Human MCF-7 breast cancer cell proteome after stimulation with five different FGF ligands for 1 or 24 hours (rows 1–258 of 516)

MCF-7, an estrogen-receptor-positive luminal breast cancer cell line, was stimulated with FGF2, FGF3, FGF4, FGF10 or FGF19, or left unstimulated, and whole-cell proteomes were collected at 1 h and 24 h. Fibroblast growth factors bind FGF receptor tyrosine kinases and activate RAS–MAPK, PI3K–AKT and PLCγ signalling. The ligands differ in receptor preference: FGF2 and FGF4 act broadly, including on FGFR1 and the 'c' receptor isoforms, FGF3 and FGF10 favour the FGFR2b isoform, and FGF19 is an endocrine ligand that needs the co-receptor β-Klotho.

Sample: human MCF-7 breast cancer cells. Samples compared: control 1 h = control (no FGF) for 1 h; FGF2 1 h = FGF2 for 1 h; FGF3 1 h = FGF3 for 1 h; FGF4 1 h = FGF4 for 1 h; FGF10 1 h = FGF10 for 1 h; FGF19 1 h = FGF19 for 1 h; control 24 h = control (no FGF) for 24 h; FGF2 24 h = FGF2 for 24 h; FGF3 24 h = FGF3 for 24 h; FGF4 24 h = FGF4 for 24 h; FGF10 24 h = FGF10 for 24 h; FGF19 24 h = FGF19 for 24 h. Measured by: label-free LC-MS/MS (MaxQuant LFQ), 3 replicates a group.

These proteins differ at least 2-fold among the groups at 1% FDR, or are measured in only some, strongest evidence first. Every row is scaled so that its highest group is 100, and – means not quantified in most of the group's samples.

gene,name,control 1 h,FGF2 1 h,FGF3 1 h,FGF4 1 h,FGF10 1 h,FGF19 1 h,control 24 h,FGF2 24 h,FGF3 24 h,FGF4 24 h,FGF10 24 h,FGF19 24 h
VGF,Neurosecretory protein VGF,<1,<1,<1,<1,<1,<1,<1,100,3,86,3,<1
CD44,CD44 antigen,1,<1,<1,<1,1,<1,–,100,<1,65,–,–
BAIAP2L1,BAR/IMD domain-containing adapter protein 2-like 1,–,2,–,1,1,1,1,100,2,93,2,2
CLU,Clusterin,7,6,6,6,7,7,6,100,14,93,16,9
AGR2,Anterior gradient protein 2 homolog,2,4,5,5,5,4,3,100,7,77,12,3
FREM2,FRAS1-related extracellular matrix protein 2,94,93,95,85,98,100,94,9,91,5,67,93
CNBP,CCHC-type zinc finger nucleic acid binding protein,87,50,51,68,83,100,21,6,15,8,24,21
TMF1,TATA element modulatory factor,5,7,4,5,8,3,11,100,14,65,22,8
MAP1LC3B2/MAP1LC3B/MAP1LC3A,Microtubule-associated protein 1 light chain 3 beta 2,8,15,11,18,15,12,16,98,17,100,28,17
SDCBP,Syntenin-1,3,5,3,5,3,4,10,94,19,100,16,11
PALLD,Palladin,8,10,9,10,11,8,15,100,22,92,23,14
ZYX,Zyxin,13,15,16,14,17,15,12,100,20,84,30,14
HLA-A,"HLA class I histocompatibility antigen, A alpha chain",12,5,9,11,8,13,15,100,32,77,36,23
S100A14,Protein S100-A14,25,18,20,27,30,26,16,100,17,77,20,15
THBS1,Thrombospondin-1,13,19,15,13,14,12,27,100,49,88,41,29
JUNB,Transcription factor JunB,–,17,5,11,–,–,–,100,7,76,17,–
TUBB3,Tubulin beta-3 chain,8,13,14,11,14,14,16,100,15,83,17,16
PDCD4,Programmed cell death protein 4,85,64,95,69,95,100,100,24,75,20,91,89
ITGAV,Integrin alpha-V,14,17,15,16,16,15,17,100,25,86,28,19
ITGA2,Integrin alpha-2,27,27,27,27,27,28,29,100,31,93,32,27
CDKN1A,Cyclin-dependent kinase inhibitor 1,5,12,9,–,7,–,12,100,40,84,54,16
FHOD1,FH1/FH2 domain-containing protein 1,24,25,25,23,19,22,25,100,30,84,22,27
SLC4A7,Sodium bicarbonate cotransporter 3,7,14,15,8,10,13,10,100,20,83,21,20
INPP4B,Inositol polyphosphate 4-phosphatase type II,31,32,35,32,33,33,35,100,46,99,41,37
APPBP2,Amyloid protein-binding protein 2,–,21,16,13,12,11,38,81,41,100,31,32
SEC24D,Protein transport protein Sec24D,14,16,16,16,13,10,13,81,17,100,15,15
GSN,Gelsolin,24,20,21,21,23,23,34,94,45,100,46,30
FLNA,Filamin-A,33,32,33,35,32,32,28,100,36,91,43,30
TPM1,Tropomyosin alpha-1 chain,18,11,24,14,24,21,9,100,12,91,13,11
ITGB1,Integrin beta-1,25,28,29,29,32,30,32,100,35,80,49,33
ARHGDIB,Rho GDP-dissociation inhibitor 2,20,16,20,15,16,16,16,100,36,87,22,18
LCP1,Plastin-2,29,30,31,31,33,32,28,100,33,88,43,32
S100A4,Protein S100-A4,22,19,20,21,22,24,25,100,27,72,36,25
PCLAF,PCNA-associated factor,75,86,71,88,100,59,99,16,63,17,89,95
CA12,Carbonic anhydrase 12,100,54,64,58,79,76,31,–,27,15,26,31
ANXA2/ANXA2P2,Annexin A2,36,35,34,36,35,35,38,84,38,100,33,35
SLC38A2,Sodium-coupled neutral amino acid symporter 2,22,29,27,24,39,24,30,98,36,100,42,26
IFRD1,Interferon-related developmental regulator 1,–,20,13,–,–,13,19,93,28,100,–,22
ATP1B1,Sodium/potassium-transporting ATPase subunit beta-1,37,31,34,32,38,33,35,100,39,96,43,36
TUBA4A,Tubulin alpha-4A chain,–,–,–,–,–,–,–,100,–,100,8,–
LAMB3,Laminin subunit beta-3,6,4,–,–,5,–,–,100,–,32,–,–
EIF1AD,Probable RNA-binding protein EIF1AD,22,24,24,21,23,20,31,100,44,74,76,45
MGMT,Methylated-DNA--protein-cysteine methyltransferase,89,82,87,85,100,90,53,60,82,59,99,29
GLS,"Glutaminase kidney isoform, mitochondrial",25,40,44,36,42,35,37,100,45,96,50,42
LDLR,Low-density lipoprotein receptor,14,16,18,15,26,19,5,100,9,78,25,14
PXN,Paxillin,23,20,23,21,25,24,19,100,24,73,26,24
TPX2,Targeting protein for Xklp2,61,68,66,62,70,69,79,27,69,24,100,84
TNFAIP8,Tumor necrosis factor alpha-induced protein 8,–,–,–,–,–,–,–,100,11,99,15,–
TES,Testin,41,33,37,29,34,36,42,91,47,100,49,48
SRXN1,Sulfiredoxin-1,24,26,28,26,31,29,26,95,35,100,39,47
TFF1,Trefoil factor 1,32,33,33,39,48,40,42,100,38,94,68,44
UBR7,Putative E3 ubiquitin-protein ligase UBR7,85,73,74,82,100,87,44,30,26,24,46,50
SERPINB8,Serpin B8,–,11,–,11,–,–,–,63,–,100,8,–
PREX1,"Phosphatidylinositol 3,4,5-trisphosphate-dependent Rac exchanger 1 protein",100,89,84,82,79,94,89,35,73,34,62,87
SQSTM1,Sequestosome-1,32,39,42,41,41,43,40,100,44,88,64,69
GFRA1,GDNF family receptor alpha-1,46,59,55,58,56,58,70,33,73,28,100,76
TRIM16,Tripartite motif-containing protein 16,58,54,57,55,57,57,38,86,37,100,28,50
HMGCS1,"Hydroxymethylglutaryl-CoA synthase, cytoplasmic",31,35,35,32,36,35,35,100,34,92,38,38
GDF15,Growth/differentiation factor 15,–,8,7,8,11,–,11,52,41,100,51,29
LMCD1,LIM and cysteine-rich domains protein 1,–,12,12,–,–,–,15,100,18,92,42,13
PELO,Protein pelota homolog,24,26,25,22,28,27,30,97,31,100,33,26
S100A16,Protein S100-A16,47,46,47,44,51,49,38,100,42,99,57,39
CMIP,C-Maf-inducing protein,–,32,22,22,24,–,30,90,36,100,33,45
AFF4,AF4/FMR2 family member 4,29,37,29,–,25,28,41,100,67,100,43,50
PHLDA2,Pleckstrin homology-like domain family A member 2,–,–,–,–,11,–,–,100,–,67,–,–
TPBG,Trophoblast glycoprotein,26,36,36,32,39,32,38,100,41,78,50,45
MISP,Mitotic interactor and substrate of PLK1,16,17,24,17,27,20,19,100,36,81,44,27
TRIM28,Transcription intermediary factor 1-beta,94,89,88,92,100,95,76,38,67,32,76,78
TXNDC9,Thioredoxin domain-containing protein 9,36,38,42,41,40,42,48,100,52,89,66,55
UGDH,UDP-glucose 6-dehydrogenase,44,42,41,42,41,44,44,79,47,100,42,50
S100A10,Protein S100-A10,23,23,31,29,37,30,29,100,33,75,47,34
TXNL4B,Thioredoxin-like protein 4B,–,28,29,–,26,32,52,87,42,100,53,47
TK1,"Thymidine kinase, cytosolic",88,90,81,85,100,88,82,21,57,23,36,84
H1-10,Histone H1.10,76,98,84,100,82,89,76,26,51,33,38,67
FADD,FAS-associated death domain protein,26,31,28,32,34,30,33,100,41,78,48,39
NPC1,NPC intracellular cholesterol transporter 1,38,41,47,39,41,40,48,100,50,95,51,44
TUBB6,Tubulin beta-6 chain,39,41,41,45,45,43,44,100,48,87,59,46
ZC3HAV1,Zinc finger CCCH-type antiviral protein 1,90,79,87,91,100,96,52,–,36,18,22,46
CROT,Peroxisomal carnitine O-octanoyltransferase,–,–,26,–,–,22,30,78,39,100,24,31
NCAM2,Neural cell adhesion molecule 2,94,94,95,100,76,94,69,39,90,36,78,77
CDC123,Translation initiation factor eIF2 assembly protein,32,37,32,36,31,39,36,100,43,83,63,39
HLA-C,"HLA class I histocompatibility antigen, C alpha chain",16,14,12,20,18,15,20,100,35,49,67,34
BCL10,B-cell lymphoma/leukemia 10,19,26,28,27,18,20,24,100,29,91,45,26
PSMD6,26S proteasome non-ATPase regulatory subunit 6,50,49,44,45,46,46,49,92,54,100,45,51
PTPRF,Receptor-type tyrosine-protein phosphatase F,94,92,87,89,80,93,100,51,97,45,85,91
CHGA,Chromogranin-A,33,32,35,37,41,30,70,39,85,32,100,78
CASK,Peripheral plasma membrane protein CASK,25,31,32,29,30,25,34,92,33,100,25,25
CALB2,Calretinin,–,24,25,25,32,23,22,91,–,100,28,23
KRR1,KRR1 small subunit processome component homolog,42,42,41,38,36,37,42,80,48,100,40,44
RRM2,Ribonucleoside-diphosphate reductase subunit M2,81,78,83,79,100,81,78,24,46,14,43,86
DNAJA1,DnaJ homolog subfamily A member 1,45,50,49,52,46,48,50,100,56,92,71,54
IGSF3,Immunoglobulin superfamily member 3,93,100,97,95,95,92,87,37,85,33,82,82
TRIM24,Transcription intermediary factor 1-alpha,93,100,83,88,88,96,76,36,57,26,65,81
IGFBP5,Insulin-like growth factor-binding protein 5,34,25,28,30,23,25,66,12,87,13,100,58
KPNA2,Importin subunit alpha-1,41,35,38,40,48,44,66,97,71,80,100,72
ACTN1,Alpha-actinin-1,42,46,47,46,46,46,46,100,53,88,68,49
BCKDHA,"2-oxoisovalerate dehydrogenase subunit alpha, mitochondrial",100,77,95,83,88,85,58,35,58,34,72,64
CHAMP1,Chromosome alignment-maintaining phosphoprotein 1,97,88,85,100,94,90,82,36,73,34,66,68
ARMCX3,Armadillo repeat-containing X-linked protein 3,30,31,31,33,36,28,35,100,44,94,43,47
PROCR,Endothelial protein C receptor,–,–,–,–,–,–,–,100,24,80,22,–
FDPS,Farnesyl pyrophosphate synthase,52,51,48,48,50,52,57,100,60,98,53,52
KCTD5,BTB/POZ domain-containing protein KCTD5,26,29,26,–,–,26,24,90,34,100,55,41
AKAP13,A-kinase anchor protein 13,14,33,40,40,23,41,32,100,44,87,32,42
ABCB6,ATP-binding cassette sub-family B member 6,45,46,39,36,41,37,42,98,61,100,45,57
SPART,Spartin,31,37,37,37,34,35,35,100,38,82,54,41
EFHD1,EF-hand domain-containing protein D1,37,46,47,44,50,40,72,53,83,44,100,74
DHFR,Dihydrofolate reductase,91,89,82,83,99,92,100,45,74,46,89,90
QKI,KH domain-containing RNA-binding protein QKI,24,27,31,33,27,28,35,100,47,69,50,35
H3C1/H3-4,Histone H3.1,9,34,33,41,62,45,87,64,34,100,19,40
SH3BGRL3,SH3 domain-binding glutamic acid-rich-like protein 3,51,47,52,48,55,51,41,100,39,93,56,45
TUBB2B,Tubulin beta-2B chain,47,41,41,45,48,44,51,100,51,97,59,46
IDI1,Isopentenyl-diphosphate Delta-isomerase 1,42,47,48,45,47,45,56,100,64,90,89,59
MORF4L2,Mortality factor 4-like protein 2,27,53,49,45,42,32,57,100,77,81,94,66
PNMA1,Paraneoplastic antigen Ma1,27,25,22,22,26,–,37,100,52,76,63,36
KDM3B,Lysine-specific demethylase 3B,91,82,81,85,86,100,64,32,57,35,41,68
FABP5,Fatty acid-binding protein 5,49,45,47,50,57,49,47,100,45,97,62,45
LAMB1,Laminin subunit beta-1,87,90,100,91,93,94,47,48,68,39,80,55
BUD31,Protein BUD31 homolog,100,69,69,71,94,99,57,39,50,42,46,50
RNASEH2A,Ribonuclease H2 subunit A,93,97,88,97,100,97,87,43,66,39,97,85
HK2,Hexokinase-2,60,58,65,59,58,55,29,100,28,97,26,41
SELENOS,Selenoprotein S,–,–,–,16,–,–,–,100,18,43,22,–
NUCKS1,Nuclear ubiquitous casein and cyclin-dependent kinase substrate 1,98,76,89,71,88,95,73,45,71,45,100,72
SEC24A,Protein transport protein Sec24A,53,52,50,46,44,43,45,91,56,100,41,53
SLC1A5,Neutral amino acid transporter B(0),55,50,53,55,53,53,43,100,56,80,61,52
GCLM,Glutamate--cysteine ligase regulatory subunit,50,47,44,49,50,52,52,94,48,100,49,65
YY1,Transcriptional repressor protein YY1,91,90,95,93,95,98,89,45,80,38,100,87
EIF1B,Eukaryotic translation initiation factor 1b,32,56,46,76,59,46,70,100,62,76,72,59
CD59,CD59 glycoprotein,32,37,37,38,30,31,37,100,39,83,53,32
LARP4,La-related protein 4,49,56,54,54,53,50,47,100,56,90,67,53
PYGB,"Glycogen phosphorylase, brain form",62,61,59,55,54,61,65,92,62,100,46,60
SIKE1,Suppressor of IKBKE 1,27,12,–,12,19,–,15,100,–,41,41,–
TDRKH,Tudor and KH domain-containing protein,41,40,38,34,44,41,43,100,45,79,70,48
AKT1S1,Proline-rich AKT1 substrate 1,38,49,44,49,44,46,48,100,55,82,60,53
HOMER1,Homer protein homolog 1,37,26,33,30,–,–,36,100,45,98,59,31
LTV1,Protein LTV1 homolog,28,31,25,32,30,33,35,100,40,52,51,36
PJA2,E3 ubiquitin-protein ligase Praja-2,–,31,–,–,–,–,–,100,25,64,34,33
BCAM,Basal cell adhesion molecule,85,80,81,80,86,91,92,54,89,43,100,93
GRB2,Growth factor receptor-bound protein 2,49,47,49,50,47,51,52,100,54,88,73,55
CORO1C,Coronin-1C,47,60,52,55,58,53,57,97,63,100,55,56
HSPA5,Endoplasmic reticulum chaperone BiP,52,51,55,55,64,53,47,100,53,89,73,50
DIP2B,Disco-interacting protein 2 homolog B,51,58,52,48,45,53,57,99,55,100,50,53
UHRF1,E3 ubiquitin-protein ligase UHRF1,100,87,88,87,95,99,75,26,58,31,55,80
SLC44A2,Choline transporter-like protein 2,87,100,84,83,78,93,73,51,74,44,71,74
NPNT,Nephronectin,38,43,36,38,37,38,92,41,93,49,70,100
EIF5,Eukaryotic translation initiation factor 5,47,50,51,49,55,52,44,100,50,88,71,51
KBTBD4,Kelch repeat and BTB domain-containing protein 4,42,55,52,47,42,45,63,89,74,100,55,62
GOLGA3,Golgin subfamily A member 3,41,43,41,39,42,42,40,100,48,76,56,48
MAP2K3,Dual specificity mitogen-activated protein kinase kinase 3,51,49,61,53,53,49,44,100,51,93,40,49
ATP6V1D,V-type proton ATPase subunit D,46,37,40,47,39,49,47,82,70,100,45,44
NHERF1,Na(+)/H(+) exchange regulatory cofactor NHE-RF1,85,83,85,84,98,89,84,53,69,46,100,78
RTN4,Reticulon-4,54,50,57,51,51,50,56,100,63,96,61,60
UBTF,Nucleolar transcription factor 1,100,89,92,98,100,94,80,50,65,49,67,71
GNL1,Guanine nucleotide-binding protein-like 1,49,51,53,62,57,58,67,96,68,100,66,63
COQ5,"2-methoxy-6-polyprenyl-1,4-benzoquinol methylase, mitochondrial",100,67,66,87,68,76,69,34,59,44,62,57
SPC25,Kinetochore protein Spc25,84,93,90,81,82,82,84,49,90,33,100,98
ATP6V1H,V-type proton ATPase subunit H,48,52,49,45,41,41,60,84,78,100,53,58
PIK3R4,Phosphoinositide 3-kinase regulatory subunit 4,52,54,54,56,46,55,56,94,60,100,28,54
PACSIN3,Protein kinase C and casein kinase substrate in neurons protein 3,85,84,90,78,94,83,70,46,69,42,100,78
SLC39A10,Zinc transporter ZIP10,29,67,56,54,36,34,75,87,100,72,98,79
STMN1,Stathmin,84,72,87,71,99,91,87,50,72,46,100,88
CBX1,Chromobox protein homolog 1,80,84,87,90,100,91,86,54,77,46,89,84
PTK7,Inactive tyrosine-protein kinase 7,100,91,85,89,86,91,83,45,73,46,77,75
FAM83H,Protein FAM83H,51,43,44,47,45,45,54,87,63,100,49,49
ARL15,ADP-ribosylation factor-like protein 15,42,40,46,54,36,–,49,98,76,100,91,62
NAB2,NGFI-A-binding protein 2,41,43,39,41,39,45,36,100,60,98,76,56
TOMM34,Mitochondrial import receptor subunit TOM34,47,45,48,49,50,55,56,100,60,92,81,57
BPNT2,"Golgi-resident adenosine 3',5'-bisphosphate 3'-phosphatase",46,54,54,52,55,55,54,100,64,87,64,60
LSR,Lipolysis-stimulated lipoprotein receptor,47,49,44,52,56,51,46,100,56,88,59,35
TBK1,Serine/threonine-protein kinase TBK1,51,56,58,49,48,56,55,95,67,100,55,58
MYO1B,Unconventional myosin-Ib,41,34,40,45,33,34,36,35,43,100,24,27
EPB41L5,Band 4.1-like protein 5,100,87,89,94,80,92,97,48,98,58,67,89
UNG,Uracil-DNA glycosylase,100,68,73,99,89,83,87,29,52,37,80,57
ITGB6,Integrin beta-6,–,16,–,–,17,–,26,100,–,88,–,–
NHERF2,Na(+)/H(+) exchange regulatory cofactor NHE-RF2,96,89,91,93,100,100,76,59,77,44,100,85
ZC3H14,Zinc finger CCCH domain-containing protein 14,81,94,90,99,100,92,79,51,74,44,87,82
BCAR1,Breast cancer anti-estrogen resistance protein 1,45,46,47,52,46,53,45,100,49,91,44,47
TFAP2C,Transcription factor AP-2 gamma,79,83,89,77,85,83,100,40,78,51,90,84
EEF2K,Eukaryotic elongation factor 2 kinase,89,88,98,100,95,86,90,45,85,56,82,77
EIF4EBP2,Eukaryotic translation initiation factor 4E-binding protein 2,83,38,67,38,73,73,76,80,89,78,84,100
LAD1,Ladinin-1,45,47,50,51,51,43,46,100,55,74,68,48
SSR1,Translocon-associated protein subunit alpha,69,59,62,58,65,64,43,100,43,82,55,47
EBAG9,Receptor-binding cancer antigen expressed on SiSo cells,39,37,–,45,39,41,59,91,75,93,100,79
LXN,Latexin,51,41,50,42,42,42,38,87,57,100,61,43
RPL7A,Large ribosomal subunit protein eL8,100,72,62,77,83,88,67,43,48,79,34,55
RNF114,E3 ubiquitin-protein ligase RNF114,72,70,78,71,89,100,58,54,46,42,77,72
RBX1,E3 ubiquitin-protein ligase RBX1,99,95,85,89,94,100,81,40,62,48,57,65
DDX24,ATP-dependent RNA helicase DDX24,39,52,49,44,46,51,65,92,79,100,50,68
CSDE1,Cold shock domain-containing protein E1,100,85,84,84,88,91,57,96,57,98,49,55
RBM12B,RNA-binding protein 12B,57,62,61,59,52,49,68,96,76,100,58,69
TAF7,Transcription initiation factor TFIID subunit 7,42,56,59,60,50,49,55,100,65,87,88,63
KIF23,Kinesin-like protein KIF23,87,61,66,84,61,50,100,33,83,44,63,68
SFN,14-3-3 protein sigma,46,49,55,52,59,55,54,100,55,84,73,54
SEMA4C,Semaphorin-4C,100,98,88,91,92,95,70,42,48,36,62,59
ADAR,Double-stranded RNA-specific adenosine deaminase,100,93,94,92,93,99,80,48,67,56,52,73
DNAJB1,DnaJ homolog subfamily B member 1,52,51,55,48,52,50,59,96,73,83,100,68
PTPRK,Receptor-type tyrosine-protein phosphatase kappa,34,39,44,31,31,38,35,100,51,85,68,37
CHMP2B,Charged multivesicular body protein 2b,44,38,42,37,36,42,42,98,51,100,43,47
PODXL,Podocalyxin,54,56,54,51,61,55,45,100,47,84,66,53
TPT1,Translationally-controlled tumor protein,59,59,65,65,70,66,49,100,47,85,74,50
POGZ,Pogo transposable element with ZNF domain,100,91,83,100,97,96,76,35,69,39,44,67
PI4K2A,Phosphatidylinositol 4-kinase type 2-alpha,38,43,42,38,43,39,55,100,54,100,47,39
SCYL2,SCY1-like protein 2,54,52,56,52,47,50,53,88,63,100,52,56
MEA1,Male-enhanced antigen 1,–,–,–,–,–,–,27,100,45,83,63,–
PLAA,Phospholipase A-2-activating protein,57,59,56,54,49,57,58,93,69,100,59,57
HIP1R,Huntingtin-interacting protein 1-related protein,36,48,33,39,51,34,72,97,83,100,43,59
RACGAP1,Rac GTPase-activating protein 1,100,67,74,88,67,58,91,41,73,42,83,77
ASNS,Asparagine synthetase [glutamine-hydrolyzing],52,51,47,45,50,52,42,72,52,100,40,43
SEC62,Translocation protein SEC62,40,51,47,43,50,42,53,73,59,100,67,74
PRORP,Mitochondrial ribonuclease P catalytic subunit,100,85,86,83,78,93,83,46,50,43,33,63
TMSB4X,Thymosin beta-4,37,30,49,44,83,65,79,70,75,65,100,64
TSPYL1,Testis-specific Y-encoded-like protein 1,42,48,50,56,41,41,51,96,62,100,68,52
CHTOP,Chromatin target of PRMT1 protein,53,51,58,59,50,47,56,100,79,86,81,67
MLKL,Mixed lineage kinase domain-like protein,54,41,42,43,40,50,55,92,56,100,47,39
NUDT9,"ADP-ribose pyrophosphatase, mitochondrial",52,50,51,43,52,53,45,100,56,83,70,54
USP11,Ubiquitin carboxyl-terminal hydrolase 11,–,–,–,–,–,–,37,86,43,100,79,29
CCDC97,Coiled-coil domain-containing protein 97,38,50,47,49,52,49,54,100,62,78,81,61
ACSS1,"Acetyl-coenzyme A synthetase 2-like, mitochondrial",100,90,96,85,80,82,78,44,61,51,74,76
BAG2,BAG family molecular chaperone regulator 2,44,44,50,48,50,43,46,100,52,76,71,54
PPT1,Palmitoyl-protein thioesterase 1,72,72,86,80,82,78,73,41,72,44,100,71
S100A11,Protein S100-A11,48,51,50,53,64,52,53,100,58,99,69,53
CDK1,Cyclin-dependent kinase 1,100,85,85,83,92,89,84,46,68,51,61,77
SEC23B,Protein transport protein Sec23B,56,62,59,55,57,59,58,89,61,100,49,57
RPL18,Large ribosomal subunit protein eL18,100,72,62,73,80,78,65,52,49,85,36,54
KTN1,Kinectin,50,52,53,55,54,50,46,100,57,79,66,53
GATA3,Trans-acting T-cell-specific transcription factor GATA-3,75,79,74,71,79,83,70,35,63,36,100,73
ARID2,AT-rich interactive domain-containing protein 2,85,92,87,100,87,87,94,66,78,45,88,86
GOLGA5,Golgin subfamily A member 5,52,52,49,53,55,57,58,100,65,85,82,65
KDM2A,Lysine-specific demethylase 2A,98,78,79,87,100,68,57,42,48,45,40,52
ACSF3,"Malonate--CoA ligase ACSF3, mitochondrial",100,89,81,86,88,90,97,48,69,58,47,74
PRRC2C,Protein PRRC2C,49,52,50,49,48,45,48,100,57,72,77,56
WIZ,Protein Wiz,86,78,82,100,90,84,74,45,75,49,61,71
LMTK2,Serine/threonine-protein kinase LMTK2,38,39,50,45,44,38,51,100,78,82,97,64
DHX30,ATP-dependent RNA helicase DHX30,91,100,91,99,95,87,87,34,70,63,40,70
WDR26,WD repeat-containing protein 26,73,56,50,53,55,55,47,97,59,100,52,55
RPL18A,Large ribosomal subunit protein eL20,100,73,62,69,68,78,73,48,49,79,34,57
EPHX1,Epoxide hydrolase 1,100,87,95,70,96,89,96,44,66,67,46,86
NCEH1,Neutral cholesterol ester hydrolase 1,63,48,60,57,47,52,48,100,53,91,45,51
ARF4,ADP-ribosylation factor 4,76,73,65,71,68,64,59,88,56,100,44,58
IRF2BP2,Interferon regulatory factor 2-binding protein 2,53,42,51,55,52,52,41,100,37,85,52,49
S100A6,Protein S100-A6,48,44,44,44,49,36,42,100,38,88,65,38
VTI1A,Vesicle transport through interaction with t-SNAREs homolog 1A,40,46,52,44,49,50,55,100,50,79,61,50
DNAJC1,DnaJ homolog subfamily C member 1,51,49,58,49,39,42,58,100,55,98,76,46
GSKIP,GSK3B-interacting protein,36,40,47,45,51,48,54,100,50,75,66,54
BCAT2,"Branched-chain-amino-acid aminotransferase, mitochondrial",100,81,81,82,88,94,94,45,62,60,49,75
TCEA3,Transcription elongation factor A protein 3,88,85,77,100,85,83,99,45,76,44,89,73
TANK,TRAF family member-associated NF-kappa-B activator,48,45,45,46,50,37,48,100,55,80,39,48
PDLIM5,PDZ and LIM domain protein 5,100,94,84,100,85,100,80,41,58,50,34,68
GOLGA2,Golgin subfamily A member 2,48,52,57,56,57,53,50,100,59,83,69,53
EPPK1,Epiplakin,55,50,58,63,48,40,51,77,54,100,42,44
FTSJ3,pre-rRNA 2'-O-ribose RNA methyltransferase FTSJ3,66,54,48,55,50,56,58,59,55,100,39,51
EFHD2,EF-hand domain-containing protein D2,51,52,50,54,65,53,53,100,49,93,57,48
GPKOW,G-patch domain and KOW motifs-containing protein,81,85,92,82,92,85,76,52,77,50,100,81
ELAPOR1,Endosome/lysosome-associated apoptosis and autophagy regulator 1,72,76,77,64,72,77,89,47,90,46,95,100
AP5S1,AP-5 complex subunit sigma-1,–,–,–,–,–,–,–,100,–,100,35,–
CAMSAP2,Calmodulin-regulated spectrin-associated protein 2,63,53,63,55,54,62,67,97,61,100,50,61
ATP6V1G1,V-type proton ATPase subunit G 1,47,46,56,53,55,56,58,100,67,91,79,61
HSBP1,Heat shock factor-binding protein 1,51,50,51,49,58,51,52,100,62,81,71,60
RPL7,Large ribosomal subunit protein uL30,98,79,76,84,88,100,77,57,57,96,40,63

Most of the variable proteins peak 24 h after FGF2 or FGF4. Among them are the MAPK-responsive secretory protein VGF, CD44, clusterin, AGR2, the cyclin-dependent kinase inhibitor p21 (CDKN1A), JUNB, integrins αV, α2 and β1, and actin-cytoskeleton regulators such as zyxin, palladin, filamin A and tropomyosin 1, while FRAS1-related matrix protein FREM2 falls to a small fraction of its level in the other groups. Responses at 1 h are slight, as expected for changes in protein abundance.